**Proteins across articular cartilage and synovium of the human knee, with and without osteoarthritis (rows 1–123 of 989)**

Articular cartilage and synovial tissue were taken during knee surgery from people with knee osteoarthritis and from people operated on for non-degenerative orthopaedic conditions, who serve as non-osteoarthritic controls. Cartilage is a largely cell-poor matrix made by chondrocytes. Synovium is the soft lining of the joint capsule, containing fibroblast-like and macrophage-like lining cells, blood vessels and lymphatics. Comparing the four groups separates tissue identity from disease-related change in each tissue.

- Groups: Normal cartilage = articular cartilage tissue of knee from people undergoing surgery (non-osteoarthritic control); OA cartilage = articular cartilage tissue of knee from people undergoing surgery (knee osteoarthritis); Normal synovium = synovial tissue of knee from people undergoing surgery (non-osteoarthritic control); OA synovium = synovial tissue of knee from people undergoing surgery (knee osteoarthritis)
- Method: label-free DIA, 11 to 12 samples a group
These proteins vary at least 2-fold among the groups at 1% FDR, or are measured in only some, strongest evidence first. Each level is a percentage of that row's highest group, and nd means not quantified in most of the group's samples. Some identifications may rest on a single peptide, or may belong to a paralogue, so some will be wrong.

- HAPLN1 Hyaluronan and proteoglycan link protein 1 [P10915] — Normal cartilage = 100, OA cartilage = 66, Normal synovium = 1, OA synovium = <1
- CHAD Chondroadherin [O15335] — Normal cartilage = 100, OA cartilage = 86, Normal synovium = <1, OA synovium = <1
- ACAN Aggrecan core protein [P16112] — Normal cartilage = 100, OA cartilage = 49, Normal synovium = <1, OA synovium = <1
- OMD Osteomodulin [Q99983] — Normal cartilage = 100, OA cartilage = 73, Normal synovium = 2, OA synovium = 1
- FMOD Fibromodulin [Q06828] — Normal cartilage = 100, OA cartilage = 57, Normal synovium = 4, OA synovium = <1
- LECT2 Leukocyte cell-derived chemotaxin-2 [O14960] — Normal cartilage = 100, OA cartilage = 64, Normal synovium = 2, OA synovium = <1
- MFGE8 Lactadherin [Q08431] — Normal cartilage = 52, OA cartilage = 100, Normal synovium = 3, OA synovium = 1
- COL2A1 Collagen alpha-1(II) chain [P02458] — Normal cartilage = 100, OA cartilage = 76, Normal synovium = 3, OA synovium = 1
- MGP Matrix Gla protein [P08493] — Normal cartilage = 59, OA cartilage = 100, Normal synovium = 3, OA synovium = 2
- NCAM1 Neural cell adhesion molecule 1 [P13591] — Normal cartilage = 100, OA cartilage = 66, Normal synovium = 7, OA synovium = 4
- FGFBP2 Fibroblast growth factor-binding protein 2 [Q9BYJ0] — Normal cartilage = 100, OA cartilage = 59, Normal synovium = 3, OA synovium = 2
- SRPX2 Sushi repeat-containing protein SRPX2 [O60687] — Normal cartilage = 34, OA cartilage = 100, Normal synovium = 2, OA synovium = <1
- FRZB Secreted frizzled-related protein 3 [Q92765] — Normal cartilage = 100, OA cartilage = 66, Normal synovium = 5, OA synovium = 3
- CILP2 Cartilage intermediate layer protein 2 [Q8IUL8] — Normal cartilage = 100, OA cartilage = 85, Normal synovium = 4, OA synovium = 1
- CILP Cartilage intermediate layer protein 1 [O75339] — Normal cartilage = 100, OA cartilage = 99, Normal synovium = 4, OA synovium = <1
- COL1A1 Collagen alpha-1(I) chain [P02452] — Normal cartilage = 100, OA cartilage = 77, Normal synovium = 15, OA synovium = 3
- COL12A1 Collagen alpha-1(XII) chain [Q99715] — Normal cartilage = 100, OA cartilage = 73, Normal synovium = 19, OA synovium = 5
- IBSP Integrin-binding sialoprotein [P21815] — Normal cartilage = 100, OA cartilage = 87, Normal synovium = 2, OA synovium = nd
- SMOC2 SPARC-related modular calcium-binding protein 2 [Q9H3U7] — Normal cartilage = 74, OA cartilage = 100, Normal synovium = 4, OA synovium = 2
- ECM2 Extracellular matrix protein 2 [O94769] — Normal cartilage = 100, OA cartilage = 68, Normal synovium = 11, OA synovium = 7
- COMP Cartilage oligomeric matrix protein [P49747] — Normal cartilage = 100, OA cartilage = 80, Normal synovium = 7, OA synovium = 2
- LYZ Lysozyme C [P61626] — Normal cartilage = 100, OA cartilage = 49, Normal synovium = 4, OA synovium = 4
- SPP1 Osteopontin [P10451] — Normal cartilage = 69, OA cartilage = 100, Normal synovium = 2, OA synovium = 5
- COL1A2 Collagen alpha-2(I) chain [P08123] — Normal cartilage = 100, OA cartilage = 81, Normal synovium = 16, OA synovium = 7
- SERPINE2 Glia-derived nexin [P07093] — Normal cartilage = 67, OA cartilage = 100, Normal synovium = 9, OA synovium = 5
- ANG Angiogenin [P03950] — Normal cartilage = 100, OA cartilage = 71, Normal synovium = 6, OA synovium = 4
- SCIN Scinderin [Q9Y6U3] — Normal cartilage = 100, OA cartilage = 84, Normal synovium = 10, OA synovium = 8
- COL11A2 Collagen alpha-2(XI) chain [P13942] — Normal cartilage = 100, OA cartilage = 90, Normal synovium = 3, OA synovium = nd
- PCOLCE2 Procollagen C-endopeptidase enhancer 2 [Q9UKZ9] — Normal cartilage = 100, OA cartilage = 67, Normal synovium = 8, OA synovium = 3
- EDIL3 EGF-like repeat and discoidin I-like domain-containing protein 3 [O43854] — Normal cartilage = 81, OA cartilage = 100, Normal synovium = 7, OA synovium = 5
- ENPEP Glutamyl aminopeptidase [Q07075] — Normal cartilage = 100, OA cartilage = 70, Normal synovium = 11, OA synovium = 13
- SLC44A2 Choline transporter-like protein 2 [Q8IWA5] — Normal cartilage = 100, OA cartilage = 89, Normal synovium = 18, OA synovium = 15
- ALPL Alkaline phosphatase, tissue-nonspecific isozyme [P05186] — Normal cartilage = 94, OA cartilage = 100, Normal synovium = 10, OA synovium = 8
- PLA2G2A Phospholipase A2, membrane associated [P14555] — Normal cartilage = 100, OA cartilage = 89, Normal synovium = 6, OA synovium = 2
- SPARC SPARC [P09486] — Normal cartilage = 100, OA cartilage = 69, Normal synovium = 13, OA synovium = 11
- CCDC80 Coiled-coil domain-containing protein 80 [Q76M96] — Normal cartilage = 55, OA cartilage = 100, Normal synovium = 14, OA synovium = 7
- FABP3 Fatty acid-binding protein, heart [P05413] — Normal cartilage = 9, OA cartilage = 6, Normal synovium = 80, OA synovium = 100
- MYH8 Myosin-8 [P13535] — Normal cartilage = 100, OA cartilage = 22, Normal synovium = 7, OA synovium = 3
- C1QTNF5 Complement C1q tumor necrosis factor-related protein 5 [Q9BXJ0] — Normal cartilage = 100, OA cartilage = 78, Normal synovium = 18, OA synovium = 10
- BGN Biglycan [P21810] — Normal cartilage = 100, OA cartilage = 52, Normal synovium = 14, OA synovium = 7
- SERPINF1 Pigment epithelium-derived factor [P36955] — Normal cartilage = 100, OA cartilage = 87, Normal synovium = 23, OA synovium = 12
- THBS1 Thrombospondin-1 [P07996] — Normal cartilage = 100, OA cartilage = 92, Normal synovium = 20, OA synovium = 7
- MMP9 Matrix metalloproteinase-9 [P14780] — Normal cartilage = 96, OA cartilage = 100, Normal synovium = 11, OA synovium = 7
- MATN3 Matrilin-3 [O15232] — Normal cartilage = 97, OA cartilage = 100, Normal synovium = 3, OA synovium = nd
- SRPX Sushi repeat-containing protein SRPX [P78539] — Normal cartilage = 78, OA cartilage = 100, Normal synovium = 28, OA synovium = 9
- S100A1 Protein S100-A1 [P23297] — Normal cartilage = 100, OA cartilage = 63, Normal synovium = 9, OA synovium = 6
- B2M Beta-2-microglobulin [P61769] — Normal cartilage = 8, OA cartilage = 8, Normal synovium = 25, OA synovium = 100
- FGB Fibrinogen beta chain [P02675] — Normal cartilage = 39, OA cartilage = 100, Normal synovium = 7, OA synovium = 6
- RNASE4 Ribonuclease 4 [P34096] — Normal cartilage = 97, OA cartilage = 100, Normal synovium = 16, OA synovium = 9
- F9 Coagulation factor IX [P00740] — Normal cartilage = 89, OA cartilage = 100, Normal synovium = 16, OA synovium = 17
- PALS2 Protein PALS2 [Q9NZW5] — Normal cartilage = 100, OA cartilage = 99, Normal synovium = 30, OA synovium = 22
- PRELP Prolargin [P51888] — Normal cartilage = 100, OA cartilage = 54, Normal synovium = 34, OA synovium = 6
- CLEC3A C-type lectin domain family 3 member A [O75596] — Normal cartilage = 100, OA cartilage = 53, Normal synovium = 2, OA synovium = nd
- HAPLN3 Hyaluronan and proteoglycan link protein 3 [Q96S86] — Normal cartilage = 100, OA cartilage = 80, Normal synovium = 20, OA synovium = 14
- FGA Fibrinogen alpha chain [P02671] — Normal cartilage = 46, OA cartilage = 100, Normal synovium = 9, OA synovium = 6
- ORM1 Alpha-1-acid glycoprotein 1 [P02763] — Normal cartilage = 100, OA cartilage = 60, Normal synovium = 13, OA synovium = 11
- RARRES2 Retinoic acid receptor responder protein 2 [Q99969] — Normal cartilage = 100, OA cartilage = 93, Normal synovium = 18, OA synovium = 12
- CDH1 Cadherin-1 [P12830] — Normal cartilage = 100, OA cartilage = 80, Normal synovium = 9, OA synovium = 7
- FGG Fibrinogen gamma chain [P02679] — Normal cartilage = 37, OA cartilage = 100, Normal synovium = 7, OA synovium = 7
- ORM2 Alpha-1-acid glycoprotein 2 [P19652] — Normal cartilage = 100, OA cartilage = 74, Normal synovium = 14, OA synovium = 11
- CLEC11A C-type lectin domain family 11 member A [Q9Y240] — Normal cartilage = 100, OA cartilage = 55, Normal synovium = 8, OA synovium = 4
- AEBP1 Adipocyte enhancer-binding protein 1 [Q8IUX7] — Normal cartilage = 90, OA cartilage = 100, Normal synovium = 22, OA synovium = 10
- CLU Clusterin [P10909] — Normal cartilage = 78, OA cartilage = 100, Normal synovium = 10, OA synovium = 7
- SPP2 Secreted phosphoprotein 24 [Q13103] — Normal cartilage = 100, OA cartilage = 54, Normal synovium = 11, OA synovium = 8
- MELTF Melanotransferrin [P08582] — Normal cartilage = 65, OA cartilage = 100, Normal synovium = 14, OA synovium = 16
- CKB Creatine kinase B-type [P12277] — Normal cartilage = 100, OA cartilage = 57, Normal synovium = 20, OA synovium = 9
- TPSB2/TPSAB1 Tryptase beta-2 [P20231] — Normal cartilage = 6, OA cartilage = 6, Normal synovium = 69, OA synovium = 100
- SLC29A1 Equilibrative nucleoside transporter 1 [Q99808] — Normal cartilage = 85, OA cartilage = 100, Normal synovium = 29, OA synovium = 24
- CTSK Cathepsin K [P43235] — Normal cartilage = 100, OA cartilage = 71, Normal synovium = 17, OA synovium = 9
- MFAP5 Microfibrillar-associated protein 5 [Q13361] — Normal cartilage = 11, OA cartilage = 12, Normal synovium = 100, OA synovium = 54
- VTN Vitronectin [P04004] — Normal cartilage = 90, OA cartilage = 100, Normal synovium = 16, OA synovium = 8
- SAA4 Serum amyloid A-4 protein [P35542] — Normal cartilage = 100, OA cartilage = 84, Normal synovium = 9, OA synovium = 11
- TNC Tenascin [P24821] — Normal cartilage = 75, OA cartilage = 100, Normal synovium = 19, OA synovium = 9
- PLAT Tissue-type plasminogen activator [P00750] — Normal cartilage = 100, OA cartilage = 89, Normal synovium = 30, OA synovium = 15
- ITGA10 Integrin alpha-10 [O75578] — Normal cartilage = 97, OA cartilage = 100, Normal synovium = 28, OA synovium = 17
- BGLAP Osteocalcin [P02818] — Normal cartilage = 94, OA cartilage = 100, Normal synovium = 9, OA synovium = nd
- PCOLCE Procollagen C-endopeptidase enhancer 1 [Q15113] — Normal cartilage = 100, OA cartilage = 78, Normal synovium = 23, OA synovium = 15
- GPC4 Glypican-4 [O75487] — Normal cartilage = 100, OA cartilage = 90, Normal synovium = 48, OA synovium = 22
- FBXO2 F-box only protein 2 [Q9UK22] — Normal cartilage = 100, OA cartilage = 80, Normal synovium = 17, OA synovium = 12
- CTHRC1 Collagen triple helix repeat-containing protein 1 [Q96CG8] — Normal cartilage = 100, OA cartilage = 87, Normal synovium = 39, OA synovium = 15
- ADIRF Adipogenesis regulatory factor [Q15847] — Normal cartilage = 96, OA cartilage = 100, Normal synovium = 20, OA synovium = 15
- SERPINA5 Plasma serine protease inhibitor [P05154] — Normal cartilage = 100, OA cartilage = 92, Normal synovium = 27, OA synovium = 14
- MYH13 Myosin-13 [Q9UKX3] — Normal cartilage = 100, OA cartilage = 15, Normal synovium = 5, OA synovium = nd
- FBLN7 Fibulin-7 [Q53RD9] — Normal cartilage = 100, OA cartilage = 90, Normal synovium = 28, OA synovium = 17
- SDK2 Protein sidekick-2 [Q58EX2] — Normal cartilage = 78, OA cartilage = 100, Normal synovium = 20, OA synovium = 21
- MATN2 Matrilin-2 [O00339] — Normal cartilage = 100, OA cartilage = 72, Normal synovium = 75, OA synovium = 14
- STMN1 Stathmin [P16949] — Normal cartilage = 100, OA cartilage = 79, Normal synovium = 20, OA synovium = 36
- ANGPTL2 Angiopoietin-related protein 2 [Q9UKU9] — Normal cartilage = 100, OA cartilage = 51, Normal synovium = 24, OA synovium = 9
- COL14A1 Collagen alpha-1(XIV) chain [Q05707] — Normal cartilage = 15, OA cartilage = 6, Normal synovium = 100, OA synovium = 49
- HTRA1 Serine protease HTRA1 [Q92743] — Normal cartilage = 73, OA cartilage = 100, Normal synovium = 7, OA synovium = 10
- HSD17B11 Estradiol 17-beta-dehydrogenase 11 [Q8NBQ5] — Normal cartilage = 36, OA cartilage = 33, Normal synovium = 91, OA synovium = 100
- TNFAIP2 Tumor necrosis factor alpha-induced protein 2 [Q03169] — Normal cartilage = 38, OA cartilage = 47, Normal synovium = 97, OA synovium = 100
- LMO7 LIM domain only protein 7 [Q8WWI1] — Normal cartilage = 100, OA cartilage = 90, Normal synovium = 33, OA synovium = 22
- SCUBE2 Signal peptide, CUB and EGF-like domain-containing protein 2 [Q9NQ36] — Normal cartilage = 100, OA cartilage = 61, Normal synovium = 14, OA synovium = 18
- ACP5 Tartrate-resistant acid phosphatase type 5 [P13686] — Normal cartilage = 100, OA cartilage = 83, Normal synovium = 11, OA synovium = 14
- SCARA5 Scavenger receptor class A member 5 [Q6ZMJ2] — Normal cartilage = 22, OA cartilage = 21, Normal synovium = 83, OA synovium = 100
- PROC Vitamin K-dependent protein C [P04070] — Normal cartilage = 100, OA cartilage = 81, Normal synovium = 27, OA synovium = 23
- PPL Periplakin [O60437] — Normal cartilage = 26, OA cartilage = 22, Normal synovium = 100, OA synovium = 85
- COL16A1 Collagen alpha-1(XVI) chain [Q07092] — Normal cartilage = 73, OA cartilage = 100, Normal synovium = 26, OA synovium = 15
- CFHR1 Complement factor H-related protein 1 [Q03591] — Normal cartilage = 100, OA cartilage = 74, Normal synovium = 19, OA synovium = 13
- CFHR5 Complement factor H-related protein 5 [Q9BXR6] — Normal cartilage = 100, OA cartilage = 70, Normal synovium = 8, OA synovium = 8
- ANOS1 Anosmin-1 [P23352] — Normal cartilage = 82, OA cartilage = 100, Normal synovium = 14, OA synovium = nd
- RPLP2 Large ribosomal subunit protein P2 [P05387] — Normal cartilage = 100, OA cartilage = 93, Normal synovium = 34, OA synovium = 31
- ENPP2 Autotaxin [Q13822] — Normal cartilage = 100, OA cartilage = 73, Normal synovium = 29, OA synovium = 21
- ALOX5AP Arachidonate 5-lipoxygenase-activating protein [P20292] — Normal cartilage = 25, OA cartilage = 23, Normal synovium = 83, OA synovium = 100
- UNC5B Netrin receptor UNC5B [Q8IZJ1] — Normal cartilage = 100, OA cartilage = 95, Normal synovium = nd, OA synovium = 22
- FN1 Fibronectin [P02751] — Normal cartilage = 59, OA cartilage = 100, Normal synovium = 9, OA synovium = 8
- F7 Coagulation factor VII [P08709] — Normal cartilage = 94, OA cartilage = 100, Normal synovium = 33, OA synovium = 22
- SAMHD1 Deoxynucleoside triphosphate triphosphohydrolase SAMHD1 [Q9Y3Z3] — Normal cartilage = 32, OA cartilage = 29, Normal synovium = 93, OA synovium = 100
- CMA1 Chymase [P23946] — Normal cartilage = 9, OA cartilage = 11, Normal synovium = 100, OA synovium = 33
- MIA Melanoma-derived growth regulatory protein [Q16674] — Normal cartilage = 100, OA cartilage = 61, Normal synovium = 8, OA synovium = nd
- IGKV3D-11/IGKV3-11 Immunoglobulin kappa variable 3D-11 [A0A0A0MRZ8] — Normal cartilage = 92, OA cartilage = 100, Normal synovium = 33, OA synovium = 15
- SLC26A2 Sulfate transporter [P50443] — Normal cartilage = 60, OA cartilage = 100, Normal synovium = 19, OA synovium = 21
- KIAA0040 Uncharacterized protein KIAA0040 [Q15053] — Normal cartilage = 94, OA cartilage = 100, Normal synovium = 41, OA synovium = 21
- COL5A2 Collagen alpha-2(V) chain [P05997] — Normal cartilage = 92, OA cartilage = 100, Normal synovium = 27, OA synovium = 22
- CXCL12 Stromal cell-derived factor 1 [P48061] — Normal cartilage = 92, OA cartilage = 100, Normal synovium = 21, OA synovium = 19
- CADM1 Cell adhesion molecule 1 [Q9BY67] — Normal cartilage = 100, OA cartilage = 75, Normal synovium = 40, OA synovium = 24
- CYBB NADPH oxidase 2 [P04839] — Normal cartilage = 28, OA cartilage = 29, Normal synovium = 72, OA synovium = 100
- C1QB Complement C1q subcomponent subunit B [P02746] — Normal cartilage = 100, OA cartilage = 97, Normal synovium = 30, OA synovium = 19
- LOX Protein-lysine 6-oxidase [P28300] — Normal cartilage = 100, OA cartilage = 82, Normal synovium = 21, OA synovium = 17
- FLNC Filamin-C [Q14315] — Normal cartilage = 16, OA cartilage = 18, Normal synovium = 100, OA synovium = 26
- SEPTIN5 Septin-5 [Q99719] — Normal cartilage = 93, OA cartilage = 100, Normal synovium = 49, OA synovium = 35
- AP2S1 AP-2 complex subunit sigma [P53680] — Normal cartilage = 40, OA cartilage = 38, Normal synovium = 81, OA synovium = 100

The classic cartilage matrix proteins, including aggrecan, link protein (HAPLN1), collagen II, chondroadherin, fibromodulin and COMP, sit far higher in both cartilage groups than in either synovium group. LYVE1, a marker of lymphatic endothelium and of some synovial macrophages, is highest in normal synovium. The bone proteins IBSP and osteopontin (SPP1) are also high in cartilage and may come partly from calcified cartilage or subchondral bone taken with the samples; controls are surgical patients rather than healthy volunteers.